# Proteome of mouse P14 cytotoxic T cells restimulated through the TCR with or without PI3K p110δ or MEK inhibition

Cytotoxic CD8+ T cells were generated in culture with IL-2 from P14 TCR-transgenic mice, whose T cell receptor recognises the LCMV glycoprotein peptide gp33-41. The cells were either left in IL-2 alone or restimulated with this peptide for 4 h. Restimulation was done alone or together with IC87114, a selective inhibitor of the PI3K catalytic subunit p110δ, or PD184252, an inhibitor of MEK, which activates ERK1/2. PI3K p110δ generates PtdIns(3,4,5)P3 downstream of the TCR and signals through AKT and the FOXO transcription factors. The study challenges the usual view that PI3K p110δ controls metabolic pathways in T cells, finding instead a major role in controlling cytokine and chemokine production.

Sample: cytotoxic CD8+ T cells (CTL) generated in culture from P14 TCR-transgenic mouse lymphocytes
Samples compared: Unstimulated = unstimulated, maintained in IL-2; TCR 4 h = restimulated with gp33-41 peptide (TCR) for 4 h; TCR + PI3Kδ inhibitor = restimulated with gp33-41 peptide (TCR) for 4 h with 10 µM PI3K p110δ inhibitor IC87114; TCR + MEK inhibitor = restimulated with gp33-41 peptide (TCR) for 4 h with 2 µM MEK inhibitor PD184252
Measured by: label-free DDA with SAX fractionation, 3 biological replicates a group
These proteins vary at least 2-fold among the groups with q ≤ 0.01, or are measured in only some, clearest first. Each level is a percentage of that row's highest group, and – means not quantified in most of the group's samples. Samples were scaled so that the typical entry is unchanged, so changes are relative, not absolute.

Tnf (Tumor necrosis factor): Unstimulated = <1, TCR 4 h = 100, TCR + PI3Kδ inhibitor = 17, TCR + MEK inhibitor = 24; Ifng (Interferon gamma): Unstimulated = <1, TCR 4 h = 100, TCR + PI3Kδ inhibitor = 48, TCR + MEK inhibitor = 52; Rgs1 (Regulator of G-protein signaling 1): Unstimulated = 4, TCR 4 h = 100, TCR + PI3Kδ inhibitor = 75, TCR + MEK inhibitor = 76; Pdcd4 (Programmed cell death protein 4): Unstimulated = 100, TCR 4 h = 4, TCR + PI3Kδ inhibitor = 20, TCR + MEK inhibitor = 16; Irf4 (Interferon regulatory factor 4): Unstimulated = 11, TCR 4 h = 83, TCR + PI3Kδ inhibitor = 100, TCR + MEK inhibitor = 78; Junb (Transcription factor JunB): Unstimulated = 5, TCR 4 h = 89, TCR + PI3Kδ inhibitor = 100, TCR + MEK inhibitor = 78; Nab2 (NGFI-A-binding protein 2): Unstimulated = 7, TCR 4 h = 100, TCR + PI3Kδ inhibitor = 60, TCR + MEK inhibitor = 46; Tnfaip3 (Tumor necrosis factor alpha-induced protein 3): Unstimulated = 8, TCR 4 h = 100, TCR + PI3Kδ inhibitor = 85, TCR + MEK inhibitor = 87; Cd27 (CD27 antigen): Unstimulated = 3, TCR 4 h = 59, TCR + PI3Kδ inhibitor = 100, TCR + MEK inhibitor = 93; Tnfsf11 (Tumor necrosis factor ligand superfamily member 11): Unstimulated = 10, TCR 4 h = 69, TCR + PI3Kδ inhibitor = 100, TCR + MEK inhibitor = 60; Plek (Pleckstrin): Unstimulated = 16, TCR 4 h = 86, TCR + PI3Kδ inhibitor = 100, TCR + MEK inhibitor = 83.
Il4r (Interleukin-4 receptor subunit alpha): Unstimulated = 100, TCR 4 h = 8, TCR + PI3Kδ inhibitor = 14, TCR + MEK inhibitor = 17; Dnmt3a (DNA (cytosine-5)-methyltransferase 3A): Unstimulated = 11, TCR 4 h = 100, TCR + PI3Kδ inhibitor = 39, TCR + MEK inhibitor = 42; Serpinb9 (Leukocyte elastase inhibitor): Unstimulated = 9, TCR 4 h = 100, TCR + PI3Kδ inhibitor = 42, TCR + MEK inhibitor = 36; Irf8 (Interferon regulatory factor 8): Unstimulated = 17, TCR 4 h = 100, TCR + PI3Kδ inhibitor = 68, TCR + MEK inhibitor = 95; Igfbp4 (Insulin-like growth factor-binding protein 4): Unstimulated = 100, TCR 4 h = 12, TCR + PI3Kδ inhibitor = 10, TCR + MEK inhibitor = 20; Bcl2l11 (Bcl-2-like protein 11): Unstimulated = 12, TCR 4 h = 39, TCR + PI3Kδ inhibitor = 100, TCR + MEK inhibitor = 99; Rel (Proto-oncogene c-Rel): Unstimulated = 13, TCR 4 h = 100, TCR + PI3Kδ inhibitor = 54, TCR + MEK inhibitor = 55; Dusp5 (Dual specificity protein phosphatase): Unstimulated = 10, TCR 4 h = 60, TCR + PI3Kδ inhibitor = 100, TCR + MEK inhibitor = 24; Psap (Prosaposin): Unstimulated = 100, TCR 4 h = 27, TCR + PI3Kδ inhibitor = 29, TCR + MEK inhibitor = 35; Adissp (Adipose-secreted signaling protein): Unstimulated = 100, TCR 4 h = 12, TCR + PI3Kδ inhibitor = 97, TCR + MEK inhibitor = 43; Ctsz (Cathepsin Z): Unstimulated = 100, TCR 4 h = 23, TCR + PI3Kδ inhibitor = 25, TCR + MEK inhibitor = 32.
Lilrb4a (Leukocyte immunoglobulin-like receptor subfamily B member 4A): Unstimulated = 17, TCR 4 h = 100, TCR + PI3Kδ inhibitor = 80, TCR + MEK inhibitor = 53; Asah1 (Acid ceramidase): Unstimulated = 100, TCR 4 h = 25, TCR + PI3Kδ inhibitor = 22, TCR + MEK inhibitor = 31; Plscr1 (Phospholipid scramblase 1): Unstimulated = 22, TCR 4 h = 47, TCR + PI3Kδ inhibitor = 95, TCR + MEK inhibitor = 100; Gem (GTP-binding protein GEM): Unstimulated = 20, TCR 4 h = 100, TCR + PI3Kδ inhibitor = 55, TCR + MEK inhibitor = 21; Man2b2 (Epididymis-specific alpha-mannosidase): Unstimulated = 100, TCR 4 h = 27, TCR + PI3Kδ inhibitor = 44, TCR + MEK inhibitor = 40; Klf13 (Krueppel-like factor 13): Unstimulated = 100, TCR 4 h = 28, TCR + PI3Kδ inhibitor = 26, TCR + MEK inhibitor = 37; Sec61g (Protein transport protein Sec61 subunit gamma): Unstimulated = 44, TCR 4 h = 100, TCR + PI3Kδ inhibitor = 24, TCR + MEK inhibitor = 25; Rnaset2b/Rnaset2a (Ribonuclease T2-B): Unstimulated = 100, TCR 4 h = 24, TCR + PI3Kδ inhibitor = 31, TCR + MEK inhibitor = 31; Qdpr (Dihydropteridine reductase): Unstimulated = 100, TCR 4 h = 33, TCR + PI3Kδ inhibitor = 37, TCR + MEK inhibitor = 47; Ctsb (Cathepsin B): Unstimulated = 100, TCR 4 h = 33, TCR + PI3Kδ inhibitor = 41, TCR + MEK inhibitor = 45; Slc38a2 (Sodium-coupled neutral amino acid symporter 2): Unstimulated = 40, TCR 4 h = 30, TCR + PI3Kδ inhibitor = 100, TCR + MEK inhibitor = 83.
Gzma (Granzyme A): Unstimulated = 100, TCR 4 h = 35, TCR + PI3Kδ inhibitor = 33, TCR + MEK inhibitor = 36; Lgals3bp (Galectin-3-binding protein): Unstimulated = 100, TCR 4 h = 37, TCR + PI3Kδ inhibitor = 34, TCR + MEK inhibitor = 42; Ptpn22 (Tyrosine-protein phosphatase non-receptor type 22): Unstimulated = 36, TCR 4 h = 65, TCR + PI3Kδ inhibitor = 100, TCR + MEK inhibitor = 87; Sema4d (Semaphorin-4D): Unstimulated = 100, TCR 4 h = 47, TCR + PI3Kδ inhibitor = 39, TCR + MEK inhibitor = 61; Cdk9 (Cyclin-dependent kinase 9): Unstimulated = 69, TCR 4 h = 90, TCR + PI3Kδ inhibitor = 100, TCR + MEK inhibitor = 39; Nfkb2 (Nuclear factor NF-kappa-B p100 subunit): Unstimulated = 45, TCR 4 h = 97, TCR + PI3Kδ inhibitor = 91, TCR + MEK inhibitor = 100.

TNF and interferon gamma are low in resting cells, induced by TCR restimulation, and reach only about a fifth to a half of that level when either inhibitor is present. The pro-apoptotic protein BIM (Bcl2l11), a known FOXO target that ERK also restrains, is highest with either inhibitor. The ERK-induced phosphatase DUSP5 rises with restimulation but stays much lower with MEK inhibition. Several lysosomal proteins, including prosaposin, cathepsin Z and acid ceramidase, are highest in unstimulated cells, possibly because restimulated CTL release the contents of their secretory lysosomes.